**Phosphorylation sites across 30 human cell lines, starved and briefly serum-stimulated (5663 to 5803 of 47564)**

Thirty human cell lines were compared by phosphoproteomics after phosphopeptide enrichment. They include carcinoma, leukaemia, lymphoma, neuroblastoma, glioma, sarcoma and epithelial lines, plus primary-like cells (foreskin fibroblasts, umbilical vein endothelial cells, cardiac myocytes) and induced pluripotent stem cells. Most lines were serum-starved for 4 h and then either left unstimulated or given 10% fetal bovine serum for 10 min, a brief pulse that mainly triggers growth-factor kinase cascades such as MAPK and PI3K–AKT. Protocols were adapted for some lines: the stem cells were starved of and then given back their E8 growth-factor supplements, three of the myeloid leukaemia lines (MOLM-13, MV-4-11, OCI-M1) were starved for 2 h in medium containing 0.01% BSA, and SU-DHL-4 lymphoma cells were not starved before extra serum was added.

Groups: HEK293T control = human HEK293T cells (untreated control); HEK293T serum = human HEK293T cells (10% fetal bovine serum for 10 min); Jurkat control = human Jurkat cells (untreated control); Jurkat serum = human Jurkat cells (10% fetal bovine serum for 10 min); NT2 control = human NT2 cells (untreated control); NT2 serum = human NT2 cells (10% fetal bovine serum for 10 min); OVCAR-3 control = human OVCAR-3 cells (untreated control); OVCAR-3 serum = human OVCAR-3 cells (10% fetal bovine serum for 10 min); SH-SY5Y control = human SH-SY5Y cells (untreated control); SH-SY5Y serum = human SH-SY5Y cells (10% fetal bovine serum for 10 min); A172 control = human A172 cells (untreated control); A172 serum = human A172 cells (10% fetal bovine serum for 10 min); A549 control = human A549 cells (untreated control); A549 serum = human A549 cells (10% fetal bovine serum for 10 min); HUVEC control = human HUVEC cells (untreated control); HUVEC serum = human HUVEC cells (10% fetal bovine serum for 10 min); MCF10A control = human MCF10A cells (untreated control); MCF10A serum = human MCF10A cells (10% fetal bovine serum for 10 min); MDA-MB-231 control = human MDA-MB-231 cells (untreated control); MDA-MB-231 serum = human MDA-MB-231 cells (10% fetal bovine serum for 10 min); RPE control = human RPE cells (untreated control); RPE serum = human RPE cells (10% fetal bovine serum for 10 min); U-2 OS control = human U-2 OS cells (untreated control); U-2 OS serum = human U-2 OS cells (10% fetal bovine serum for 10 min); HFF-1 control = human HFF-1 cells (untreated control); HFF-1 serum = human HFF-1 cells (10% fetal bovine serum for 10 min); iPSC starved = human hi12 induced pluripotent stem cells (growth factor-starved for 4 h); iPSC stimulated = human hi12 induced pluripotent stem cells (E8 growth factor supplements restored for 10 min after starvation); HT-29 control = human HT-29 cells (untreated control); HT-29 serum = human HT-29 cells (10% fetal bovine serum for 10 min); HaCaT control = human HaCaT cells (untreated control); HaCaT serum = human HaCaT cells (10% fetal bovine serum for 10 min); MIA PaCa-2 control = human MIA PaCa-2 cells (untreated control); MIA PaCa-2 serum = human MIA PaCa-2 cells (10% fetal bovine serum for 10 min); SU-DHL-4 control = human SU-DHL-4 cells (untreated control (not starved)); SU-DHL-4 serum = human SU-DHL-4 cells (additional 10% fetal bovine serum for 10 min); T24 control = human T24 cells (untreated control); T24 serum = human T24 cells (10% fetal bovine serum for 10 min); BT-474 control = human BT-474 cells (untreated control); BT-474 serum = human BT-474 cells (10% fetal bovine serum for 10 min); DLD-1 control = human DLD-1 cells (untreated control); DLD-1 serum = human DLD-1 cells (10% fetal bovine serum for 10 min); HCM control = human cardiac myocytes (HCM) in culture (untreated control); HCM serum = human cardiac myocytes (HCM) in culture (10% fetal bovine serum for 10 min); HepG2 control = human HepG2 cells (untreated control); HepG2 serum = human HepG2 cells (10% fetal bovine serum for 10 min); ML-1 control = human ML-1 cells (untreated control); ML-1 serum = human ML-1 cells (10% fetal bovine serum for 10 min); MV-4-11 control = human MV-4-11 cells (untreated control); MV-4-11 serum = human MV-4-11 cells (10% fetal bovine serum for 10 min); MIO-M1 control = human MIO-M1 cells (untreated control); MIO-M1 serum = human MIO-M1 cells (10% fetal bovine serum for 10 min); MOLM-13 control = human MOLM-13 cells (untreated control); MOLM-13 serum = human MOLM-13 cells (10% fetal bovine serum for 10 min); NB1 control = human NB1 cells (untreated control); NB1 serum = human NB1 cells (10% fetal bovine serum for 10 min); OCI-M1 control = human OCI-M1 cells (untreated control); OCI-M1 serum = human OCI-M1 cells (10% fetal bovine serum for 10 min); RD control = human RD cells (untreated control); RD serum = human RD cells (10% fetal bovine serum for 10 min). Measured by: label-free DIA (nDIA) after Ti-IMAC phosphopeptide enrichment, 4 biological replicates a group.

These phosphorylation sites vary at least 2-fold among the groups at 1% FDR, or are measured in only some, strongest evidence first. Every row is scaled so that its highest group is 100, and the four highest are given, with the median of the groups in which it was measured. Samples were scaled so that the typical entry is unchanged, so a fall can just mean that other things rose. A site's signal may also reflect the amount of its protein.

gene name,residue,accession,protein name,levels
SNRK,S390,Q9NRH2,SNF-related serine/threonine-protein kinase,"HUVEC serum (100), Jurkat serum (95), Jurkat control (83), HUVEC control (81), median of 52 (34)"
PLEKHA5,S55,Q9HAU0,Pleckstrin homology domain-containing family A member 5,"MCF10A serum (100), MCF10A control (87), NT2 serum (34), MDA-MB-231 serum (28), median of 26 (14)"
SP4,S757,Q02446,Transcription factor Sp4,"SU-DHL-4 control (100), SU-DHL-4 serum (98), U-2 OS serum (52), HT-29 serum (45), median of 56 (11)"
DCAF15,S359,Q66K64,DDB1- and CUL4-associated factor 15,"OCI-M1 serum (100), OCI-M1 control (90), MV-4-11 control (24), MV-4-11 serum (24), median of 56 (3)"
ZBTB38,S130,Q8NAP3,Zinc finger and BTB domain-containing protein 38,"RPE serum (100), RPE control (98), HepG2 serum (98), HepG2 control (96), median of 56 (18)"
RPS6,S240,P62753,Small ribosomal subunit protein eS6,"T24 serum (100), MIA PaCa-2 serum (66), OVCAR-3 serum (65), U-2 OS serum (55), median of 60 (16)"
TSC22D2,S598,O75157,TSC22 domain family protein 2,"MIO-M1 serum (100), RPE serum (80), MCF10A control (77), MCF10A serum (68), median of 54 (9)"
ATAD2,T1152,Q6PL18,ATPase family AAA domain-containing protein 2,"MOLM-13 control (100), MV-4-11 serum (87), MOLM-13 serum (87), MV-4-11 control (81), median of 52 (19)"
CEP135,T156,Q66GS9,Centrosomal protein of 135 kDa,"MOLM-13 serum (100), MOLM-13 control (100), SU-DHL-4 control (83), Jurkat serum (79), median of 42 (35)"
SAPCD2,T219,Q86UD0,Suppressor APC domain-containing protein 2,"BT-474 control (100), DLD-1 serum (95), DLD-1 control (85), BT-474 serum (82), median of 42 (16)"
ZSCAN25,S300,Q6NSZ9,Zinc finger and SCAN domain-containing protein 25,"SH-SY5Y serum (100), NT2 serum (36), SH-SY5Y control (30), iPSC stimulated (20), median of 50 (3)"
ANLN,T320,Q9NQW6,Anillin,"OVCAR-3 control (100), MDA-MB-231 control (96), HaCaT control (81), U-2 OS control (80), median of 56 (21)"
RPS6,S236,P62753,Small ribosomal subunit protein eS6,"T24 serum (100), OVCAR-3 serum (68), MIA PaCa-2 serum (65), U-2 OS serum (56), median of 60 (17)"
AGAP3,T324,Q96P47,"Arf-GAP with GTPase, ANK repeat and PH domain-containing protein 3","NB1 control (100), HUVEC control (76), HUVEC serum (72), SH-SY5Y serum (56), median of 50 (8)"
TBC1D5,S460,Q92609,TBC1 domain family member 5,"T24 control (100), A549 control (83), OVCAR-3 control (75), A549 serum (65), median of 40 (28)"
BEND3,S164,Q5T5X7,BEN domain-containing protein 3,"NT2 control (100), SU-DHL-4 serum (86), SU-DHL-4 control (78), NT2 serum (73), median of 42 (9)"
AHNAK,S5530,Q09666,Neuroblast differentiation-associated protein AHNAK,"HFF-1 control (100), HFF-1 serum (85), MIO-M1 serum (61), MIO-M1 control (33), median of 38 (7)"
MAP7,S657,Q14244,Ensconsin,"HT-29 control (100), HT-29 serum (94), DLD-1 control (68), iPSC stimulated (65), median of 20 (22)"
PKN2,S615,Q16513,Serine/threonine-protein kinase N2,"ML-1 serum (100), HFF-1 serum (90), OVCAR-3 serum (77), OVCAR-3 control (53), median of 38 (11)"
ARHGEF17,S619,Q96PE2,Rho guanine nucleotide exchange factor 17,"A172 serum (100), U-2 OS serum (95), OVCAR-3 serum (64), A172 control (60), median of 48 (8)"
TP53BP1,S380,Q12888,TP53-binding protein 1,"HFF-1 control (100), HFF-1 serum (95), RPE control (85), ML-1 serum (75), median of 60 (42)"
GRAMD2B,S252,Q96HH9,GRAM domain-containing protein 2B,"HFF-1 serum (100), RPE serum (98), HFF-1 control (93), RPE control (85), median of 50 (18)"
KAT8,S348,Q9H7Z6,Histone acetyltransferase KAT8,"OCI-M1 control (100), OCI-M1 serum (94), Jurkat control (71), Jurkat serum (65), median of 52 (18)"
FOXC1,S320,Q12948,Forkhead box protein C1,"HEK293T control (100), HEK293T serum (96), HCM control (71), SH-SY5Y control (57), median of 36 (20)"
DOT1L,T984,Q8TEK3,"Histone-lysine N-methyltransferase, H3 lysine-79 specific","NB1 control (100), HepG2 control (61), MOLM-13 control (59), NB1 serum (56), median of 34 (15)"
RIF1,S1384,Q5UIP0,Telomere-associated protein RIF1,"RD serum (100), A549 control (77), U-2 OS control (60), RD control (59), median of 54 (18)"
PDPK1,S25,O15530,3-phosphoinositide-dependent protein kinase 1,"HT-29 serum (100), HT-29 control (96), HUVEC control (93), MIO-M1 control (78), median of 56 (22)"
IRS2,S828,Q9Y4H2,Insulin receptor substrate 2,"RPE control (100), ML-1 control (89), OVCAR-3 serum (75), ML-1 serum (75), median of 34 (26)"
MAP3K20,S268,Q9NYL2,Mitogen-activated protein kinase kinase kinase 20,"MCF10A serum (100), MCF10A control (90), RD serum (45), DLD-1 control (43), median of 42 (13)"
BUD13,T159 and/or S163,Q9BRD0,BUD13 homolog,"Jurkat control (100), SU-DHL-4 serum (86), NT2 control (78), SU-DHL-4 control (75), median of 60 (19)"
TMEM131,S1322,Q92545,Transmembrane protein 131,"RPE control (100), RPE serum (60), NB1 control (53), A172 serum (49), median of 40 (10)"
TGFBR2,S548,P37173,TGF-beta receptor type-2,"HCM control (100), HCM serum (97), HepG2 serum (94), HUVEC serum (87), median of 34 (16)"
PPP1R18,S133,Q6NYC8,Phostensin,"SU-DHL-4 control (100), SU-DHL-4 serum (94), Jurkat control (64), SH-SY5Y control (59), median of 58 (6)"
PCM1,S1188,Q15154,Pericentriolar material 1 protein,"MOLM-13 control (100), MV-4-11 serum (95), MV-4-11 control (89), MOLM-13 serum (87), median of 54 (31)"
TNKS1BP1,S1715,Q9C0C2,182 kDa tankyrase-1-binding protein,"HaCaT control (100), BT-474 serum (86), HaCaT serum (84), BT-474 control (74), median of 58 (32)"
EPS8,S659,Q12929,Epidermal growth factor receptor kinase substrate 8,"HT-29 control (100), HT-29 serum (90), HCM control (33), HCM serum (29), median of 52 (3)"
POU2F1,S364,P14859,"POU domain, class 2, transcription factor 1","U-2 OS serum (100), DLD-1 serum (57), MCF10A serum (39), T24 serum (36), median of 38 (15)"
DENND5B,S1076,Q6ZUT9,DENN domain-containing protein 5B,"MIA PaCa-2 serum (100), MIA PaCa-2 control (74), RPE serum (31), SU-DHL-4 control (28), median of 52 (11)"
NUP98,S1769,P52948,Nuclear pore complex protein Nup98-Nup96,"SH-SY5Y control (100), MDA-MB-231 serum (87), SH-SY5Y serum (77), MDA-MB-231 control (75), median of 52 (33)"
CNKSR1,S300,Q969H4,Connector enhancer of kinase suppressor of ras 1,"HT-29 control (100), HT-29 serum (100), HaCaT serum (33), MCF10A control (23), median of 20 (8)"
STRN4,S342,Q9NRL3,Striatin-4,"iPSC starved (100), SH-SY5Y serum (72), iPSC stimulated (68), SH-SY5Y control (60), median of 48 (8)"
SIPA1L2,S1650,Q9P2F8,Signal-induced proliferation-associated 1-like protein 2,"OVCAR-3 serum (100), OVCAR-3 control (84), NT2 control (51), NT2 serum (40), median of 32 (7)"
SASH1,S297,O94885,SAM and SH3 domain-containing protein 1,"HUVEC serum (100), HFF-1 serum (77), OVCAR-3 serum (77), RD serum (56), median of 40 (11)"
GPRC5C,T423,Q9NQ84,G-protein coupled receptor family C group 5 member C,"HepG2 serum (100), HepG2 control (92), A549 control (77), A549 serum (74), median of 46 (12)"
CAST,S440,P20810,Calpastatin,"HaCaT serum (100), HCM serum (54), HFF-1 serum (48), HFF-1 control (46), median of 54 (5)"
TBC1D1,S614,Q86TI0,TBC1 domain family member 1,"OVCAR-3 control (100), Jurkat control (83), Jurkat serum (81), U-2 OS control (77), median of 54 (4)"
DSG2,T922,Q14126,Desmoglein-2,"DLD-1 control (100), DLD-1 serum (95), HaCaT control (91), HaCaT serum (89), median of 32 (11)"
SNX1,S368,Q13596,Sorting nexin-1,"OVCAR-3 control (100), OVCAR-3 serum (83), SU-DHL-4 control (70), SU-DHL-4 serum (62), median of 40 (10)"
PLEKHA4,S575,Q9H4M7,Pleckstrin homology domain-containing family A member 4,"HCM control (100), HFF-1 control (87), HCM serum (64), RD control (40), median of 44 (7)"
WDR33,T907,Q9C0J8,pre-mRNA 3' end processing protein WDR33,"MCF10A serum (100), MV-4-11 serum (93), MV-4-11 control (89), OVCAR-3 serum (87), median of 56 (11)"
RICTOR,S1235,Q6R327,Rapamycin-insensitive companion of mTOR,"MCF10A control (100), A549 control (81), A549 serum (66), HepG2 control (64), median of 50 (19)"
SEC23A,S588,Q15436,Protein transport protein Sec23A,"ML-1 serum (100), ML-1 control (90), MCF10A control (71), MCF10A serum (69), median of 38 (10)"
FCHO2,T289,Q0JRZ9,F-BAR domain only protein 2,"MIO-M1 serum (100), HCM control (96), HCM serum (94), ML-1 control (89), median of 52 (10)"
SBF1,S1142,O95248,Myotubularin-related protein 5,"HFF-1 serum (100), HFF-1 control (89), HCM control (56), HCM serum (54), median of 56 (21)"
PPP1R3D,S25,O95685,Protein phosphatase 1 regulatory subunit 3D,"MIO-M1 serum (100), ML-1 serum (99), BT-474 control (97), MIO-M1 control (90), median of 44 (42)"
CDC5L,T424,Q99459,Cell division cycle 5-like protein,"HEK293T control (100), T24 control (81), HEK293T serum (67), HT-29 serum (65), median of 44 (27)"
NAV3,S1459,Q8IVL0,Neuron navigator 3,"MV-4-11 serum (100), MV-4-11 control (95), MDA-MB-231 control (14), MDA-MB-231 serum (13), median of 26 (3)"
NUP93,S80,Q8N1F7,Nuclear pore complex protein Nup93,"MIA PaCa-2 serum (100), HepG2 serum (97), ML-1 serum (83), MIO-M1 serum (83), median of 46 (27)"
RPS23,S129,P62266,Small ribosomal subunit protein uS12,"MV-4-11 serum (100), SU-DHL-4 control (95), SU-DHL-4 serum (85), MV-4-11 control (67), median of 28 (8)"
MAP1B,T527,P46821,Microtubule-associated protein 1B,"NB1 control (100), MIO-M1 serum (98), MIO-M1 control (91), NB1 serum (83), median of 34 (13)"
HECTD1,S1487,Q9ULT8,E3 ubiquitin-protein ligase HECTD1,"HFF-1 control (100), HepG2 control (82), HepG2 serum (65), iPSC starved (63), median of 40 (16)"
METTL16,S329,Q86W50,RNA N(6)-adenosine-methyltransferase METTL16,"A549 control (100), SU-DHL-4 control (95), A549 serum (92), SU-DHL-4 serum (79), median of 56 (34)"
ZNF532,S434,Q9HCE3,Zinc finger protein 532,"iPSC stimulated (100), iPSC starved (93), NT2 control (26), NT2 serum (26), median of 42 (2)"
TOM1,T164,O60784,Target of Myb1 membrane trafficking protein,"HFF-1 serum (100), HCM serum (90), U-2 OS serum (72), RPE serum (37), median of 50 (7)"
AHNAK,S1923,Q09666,Neuroblast differentiation-associated protein AHNAK,"MIO-M1 serum (100), HFF-1 serum (94), HFF-1 control (85), HCM serum (77), median of 54 (16)"
FOSL2,S320,P15408,Fos-related antigen 2,"HaCaT control (100), MV-4-11 control (93), MCF10A control (91), MV-4-11 serum (86), median of 50 (12)"
MARK3,S378,P27448,MAP/microtubule affinity-regulating kinase 3,"OVCAR-3 control (100), Jurkat serum (96), SH-SY5Y control (93), Jurkat control (93), median of 42 (25)"
SYNPO,S623,Q8N3V7,Synaptopodin,"ML-1 serum (100), ML-1 control (49), RPE serum (27), MIO-M1 serum (25), median of 24 (2)"
KMT2A,S3511,Q03164,Histone-lysine N-methyltransferase 2A,"SH-SY5Y control (100), SH-SY5Y serum (99), NT2 control (97), HT-29 control (92), median of 54 (56)"
ATAD2,S1302,Q6PL18,ATPase family AAA domain-containing protein 2,"SU-DHL-4 serum (100), MDA-MB-231 serum (52), HepG2 serum (39), MOLM-13 serum (37), median of 56 (15)"
SASH1,S821,O94885,SAM and SH3 domain-containing protein 1,"HCM control (100), MV-4-11 control (95), MV-4-11 serum (92), HFF-1 control (89), median of 44 (7)"
ZNF106,S893,Q9H2Y7,Zinc finger protein 106,"iPSC starved (100), iPSC stimulated (84), NT2 control (55), Jurkat control (45), median of 56 (4)"
PARP4,S1335,Q9UKK3,Protein mono-ADP-ribosyltransferase PARP4,"HFF-1 control (100), RPE control (75), HT-29 control (74), MIO-M1 control (71), median of 60 (10)"
LRRFIP1,S733,Q32MZ4,Leucine-rich repeat flightless-interacting protein 1,"Jurkat serum (100), U-2 OS serum (58), Jurkat control (51), OCI-M1 serum (49), median of 38 (15)"
NRIP1,S807,P48552,Nuclear receptor-interacting protein 1,"ML-1 serum (100), MCF10A serum (98), NB1 serum (93), HepG2 serum (92), median of 52 (20)"
SKA3,S119,Q8IX90,Spindle and kinetochore-associated protein 3,"iPSC stimulated (100), Jurkat serum (99), Jurkat control (73), iPSC starved (72), median of 58 (20)"
KIAA1671,S1800,Q9BY89,Uncharacterized protein KIAA1671,"MCF10A control (100), HUVEC control (94), MCF10A serum (88), RPE serum (82), median of 50 (31)"
BMS1,S639,Q14692,Ribosome biogenesis protein BMS1 homolog,"iPSC stimulated (100), U-2 OS serum (93), MIA PaCa-2 serum (80), MIA PaCa-2 control (67), median of 60 (22)"
LRCH2,T634,Q5VUJ6,Leucine-rich repeat and calponin homology domain-containing protein 2,"HFF-1 control (100), HFF-1 serum (92), NB1 control (87), NB1 serum (81), median of 32 (21)"
KIF21B,S1167,O75037,Kinesin-like protein KIF21B,"iPSC starved (100), NT2 control (94), NT2 serum (90), iPSC stimulated (89), median of 46 (27)"
ADGRA2,S991,Q96PE1,Adhesion G protein-coupled receptor A2,"HFF-1 serum (100), HFF-1 control (98), HCM serum (28), MIO-M1 serum (28), median of 20 (3)"
PHLDB2,S73,Q86SQ0,Pleckstrin homology-like domain family B member 2,"RPE control (100), RD serum (84), MIO-M1 control (78), RD control (76), median of 46 (15)"
ARHGEF40,S1513,Q8TER5,Rho guanine nucleotide exchange factor 40,"U-2 OS serum (100), ML-1 serum (58), RPE serum (58), HFF-1 serum (57), median of 46 (23)"
PITPNM1,S621,O00562,Membrane-associated phosphatidylinositol transfer protein 1,"RPE control (100), HaCaT control (98), ML-1 control (87), A172 serum (78), median of 40 (28)"
BDP1,S2044,A6H8Y1,Transcription factor TFIIIB component B'' homolog,"DLD-1 serum (100), MV-4-11 serum (94), MV-4-11 control (86), NB1 serum (80), median of 46 (17)"
PLEKHG3,S640,A1L390,Pleckstrin homology domain-containing family G member 3,"HaCaT control (100), U-2 OS control (92), BT-474 control (87), HaCaT serum (84), median of 46 (18)"
MAP1S,S592,Q66K74,Microtubule-associated protein 1S,"HCM control (100), HUVEC control (86), MV-4-11 serum (57), HUVEC serum (54), median of 44 (17)"
MAP1A,S1600,P78559,Microtubule-associated protein 1A,"Jurkat control (100), SH-SY5Y control (41), MIO-M1 control (41), MIO-M1 serum (26), median of 42 (5)"
TOP2B,S1400,Q02880,DNA topoisomerase 2-beta,"SU-DHL-4 serum (100), MOLM-13 serum (95), RPE serum (81), U-2 OS serum (68), median of 58 (31)"
AKAP5,S81,P24588,A-kinase anchor protein 5,"NB1 serum (100), RPE serum (46), NB1 control (35), HEK293T serum (34), median of 38 (4)"
ELK4,S180,P28324,ETS domain-containing protein Elk-4,"SU-DHL-4 control (100), SU-DHL-4 serum (94), Jurkat control (34), Jurkat serum (31), median of 50 (8)"
CARMIL1,S122,Q5VZK9,F-actin-uncapping protein LRRC16A,"HT-29 serum (100), HT-29 control (92), HaCaT control (75), HaCaT serum (75), median of 52 (16)"
AHNAK,S570,Q09666,Neuroblast differentiation-associated protein AHNAK,"HFF-1 serum (100), HFF-1 control (43), HUVEC control (41), HUVEC serum (39), median of 56 (8)"
GOLM2,S374,Q6P4E1,Protein GOLM2,"RPE serum (100), RPE control (51), HFF-1 serum (50), HUVEC serum (45), median of 36 (6)"
SSH2,S1217,Q76I76,Protein phosphatase Slingshot homolog 2,"SU-DHL-4 control (100), SU-DHL-4 serum (82), A172 control (58), A172 serum (53), median of 60 (22)"
FBXO4,S12,Q9UKT5,F-box only protein 4,"HFF-1 control (100), HFF-1 serum (98), MV-4-11 control (82), HT-29 control (80), median of 56 (35)"
ARHGEF18,S1289,Q6ZSZ5,Rho guanine nucleotide exchange factor 18,"MV-4-11 control (100), MV-4-11 serum (92), SU-DHL-4 control (5), SU-DHL-4 serum (3), median of 38 (<1)"
UBR5,S2241,O95071,E3 ubiquitin-protein ligase UBR5,"MIA PaCa-2 control (100), SU-DHL-4 control (98), SU-DHL-4 serum (94), MIA PaCa-2 serum (89), median of 58 (12)"
SH3BP2,S278,P78314,SH3 domain-binding protein 2,"MCF10A serum (100), MIO-M1 serum (95), MCF10A control (84), HFF-1 serum (71), median of 60 (8)"
ESYT2,T705,A0FGR8,Extended synaptotagmin-2,"MV-4-11 serum (100), MV-4-11 control (88), HepG2 serum (77), HCM control (76), median of 40 (19)"
APC,S2270,P25054,Adenomatous polyposis coli protein,"T24 control (100), OVCAR-3 control (93), HaCaT control (81), T24 serum (77), median of 24 (9)"
ARHGAP23,S623,Q9P227,Rho GTPase-activating protein 23,"HT-29 serum (100), HT-29 control (92), HaCaT control (70), HaCaT serum (61), median of 44 (11)"
KHSRP,S125,Q92945,Far upstream element-binding protein 2,"SU-DHL-4 control (100), SU-DHL-4 serum (79), MIA PaCa-2 control (46), NT2 control (46), median of 52 (5)"
GIT2,S415,Q14161,ARF GTPase-activating protein GIT2,"MOLM-13 serum (100), MOLM-13 control (93), MV-4-11 serum (51), MV-4-11 control (48), median of 58 (6)"
L3MBTL2,S67,Q969R5,Lethal(3)malignant brain tumor-like protein 2,"MV-4-11 serum (100), MV-4-11 control (99), MIA PaCa-2 serum (87), MOLM-13 serum (73), median of 56 (36)"
CDC42EP4,S105,Q9H3Q1,Cdc42 effector protein 4,"ML-1 control (100), ML-1 serum (63), HepG2 control (57), HepG2 serum (55), median of 44 (13)"
ZNF609,S358,O15014,Zinc finger protein 609,"SU-DHL-4 serum (100), Jurkat serum (95), Jurkat control (84), SU-DHL-4 control (80), median of 60 (34)"
ARHGAP35,S975,Q9NRY4,Rho GTPase-activating protein 35,"RPE serum (100), RPE control (55), U-2 OS serum (48), iPSC stimulated (43), median of 58 (18)"
NDC80,S69,O14777,Kinetochore protein NDC80 homolog,"MDA-MB-231 serum (100), U-2 OS serum (99), T24 control (82), T24 serum (80), median of 60 (16)"
CLINT1,S166,Q14677,Clathrin interactor 1,"HCM control (100), HCM serum (76), BT-474 control (46), OVCAR-3 control (43), median of 56 (19)"
MACC1,S184,Q6ZN28,Metastasis-associated in colon cancer protein 1,"HaCaT control (100), HaCaT serum (82), DLD-1 serum (63), DLD-1 control (62), median of 18 (24)"
DACT3,S6,Q96B18,Dapper homolog 3,"MIO-M1 serum (100), HCM control (90), HCM serum (83), HFF-1 serum (63), median of 28 (2)"
SLBP,S20,Q14493,Histone RNA hairpin-binding protein,"SU-DHL-4 control (100), SU-DHL-4 serum (95), Jurkat control (61), HT-29 serum (53), median of 36 (7)"
TOP2A,S1213,P11388,DNA topoisomerase 2-alpha,"A549 control (100), A549 serum (96), iPSC stimulated (92), iPSC starved (86), median of 60 (47)"
NES,S311,P48681,Nestin,"RD control (100), RD serum (75), iPSC starved (56), iPSC stimulated (52), median of 24 (10)"
NELFE,S281,P18615,Negative elongation factor E,"SU-DHL-4 control (100), SU-DHL-4 serum (84), HT-29 control (84), HT-29 serum (79), median of 60 (41)"
YAP1,S397,P46937,Transcriptional coactivator YAP1,"HCM control (100), HCM serum (40), MIO-M1 control (39), HaCaT control (37), median of 46 (11)"
TPMT,S14,P51580,Thiopurine S-methyltransferase,"Jurkat serum (100), U-2 OS serum (69), Jurkat control (64), MIA PaCa-2 serum (55), median of 44 (29)"
CRIP2,S115,P52943,Cysteine-rich protein 2,"HUVEC control (100), HT-29 control (100), ML-1 control (72), HCM control (65), median of 46 (13)"
EP400,S1547,Q96L91,E1A-binding protein p400,"SU-DHL-4 control (100), SU-DHL-4 serum (72), HaCaT control (67), OCI-M1 control (67), median of 58 (29)"
DBF4,S413,Q9UBU7,Protein DBF4 homolog A,"iPSC stimulated (100), SH-SY5Y serum (89), SH-SY5Y control (88), iPSC starved (88), median of 50 (6)"
BCL9,S104,O00512,B-cell CLL/lymphoma 9 protein,"MIA PaCa-2 serum (100), NB1 serum (73), U-2 OS serum (71), MIA PaCa-2 control (55), median of 60 (17)"
RAB32,S134,Q13637,Ras-related protein Rab-32,"HepG2 control (100), HepG2 serum (84), HUVEC serum (76), A172 serum (53), median of 40 (27)"
SH3BP4,S131,Q9P0V3,SH3 domain-binding protein 4,"RPE serum (100), HUVEC serum (57), U-2 OS serum (44), MDA-MB-231 serum (41), median of 48 (14)"
CLN6,S23,Q9NWW5,Ceroid-lipofuscinosis neuronal protein 6,"HT-29 control (100), HEK293T control (58), HCM control (56), HCM serum (44), median of 56 (12)"
ZNF827,S102,Q17R98,Zinc finger protein 827,"OVCAR-3 serum (100), RPE serum (97), U-2 OS serum (81), ML-1 serum (79), median of 38 (23)"
SLC1A5,S493,Q15758,Neutral amino acid transporter B(0),"HT-29 serum (100), HT-29 control (96), HepG2 serum (49), MIA PaCa-2 serum (48), median of 50 (16)"
PCNT,T191,O95613,Pericentrin,"U-2 OS control (100), MDA-MB-231 control (97), MDA-MB-231 serum (94), U-2 OS serum (46), median of 34 (8)"
NECTIN2,Y406,Q92692,Nectin-2,"A172 serum (100), RPE control (62), MIO-M1 control (62), A549 control (59), median of 48 (13)"
PLCE1,S1709,Q9P212,"1-phosphatidylinositol 4,5-bisphosphate phosphodiesterase epsilon-1","RPE control (100), OVCAR-3 control (92), OVCAR-3 serum (87), ML-1 control (80), median of 34 (30)"
RWDD4,S28,Q6NW29,RWD domain-containing protein 4,"OCI-M1 serum (100), OCI-M1 control (89), MOLM-13 serum (59), MOLM-13 control (56), median of 28 (5)"
SP100,S362,P23497,Nuclear autoantigen Sp-100,"HUVEC serum (100), HUVEC control (97), RPE serum (60), RPE control (59), median of 52 (16)"
SMARCC1,T335,Q92922,SWI/SNF complex subunit SMARCC1,"SH-SY5Y control (100), OVCAR-3 serum (79), Jurkat control (59), NT2 control (59), median of 48 (8)"
EHMT2,S40,Q96KQ7,Histone-lysine N-methyltransferase EHMT2,"SU-DHL-4 control (100), SU-DHL-4 serum (71), MDA-MB-231 serum (48), MDA-MB-231 control (48), median of 46 (12)"
MTMR6,S611,Q9Y217,"Phosphatidylinositol-3,5-bisphosphate 3-phosphatase MTMR6","MCF10A serum (100), HUVEC serum (74), T24 control (69), HCM control (67), median of 44 (10)"
CTTNBP2NL,S560,Q9P2B4,CTTNBP2 N-terminal-like protein,"HFF-1 serum (100), HUVEC serum (72), HUVEC control (67), RPE serum (65), median of 48 (19)"
AKAP12,S219,Q02952,A-kinase anchor protein 12,"HFF-1 control (100), HFF-1 serum (65), iPSC starved (30), RD serum (27), median of 16 (3)"
ANK2,S34,Q01484,Ankyrin-2,"NB1 control (100), NB1 serum (97), SH-SY5Y control (30), SH-SY5Y serum (27), median of 30 (2)"
ELP5,S252,Q8TE02,Elongator complex protein 5,"MDA-MB-231 serum (100), HUVEC control (79), MIA PaCa-2 control (75), MIA PaCa-2 serum (67), median of 44 (22)"
SPEN,S309,Q96T58,Msx2-interacting protein,"HEK293T serum (100), HEK293T control (87), SU-DHL-4 serum (84), SU-DHL-4 control (78), median of 60 (21)"
PLEKHA6,S777,Q9Y2H5,Pleckstrin homology domain-containing family A member 6,"MCF10A control (100), HT-29 serum (90), HT-29 control (87), MCF10A serum (74), median of 44 (14)"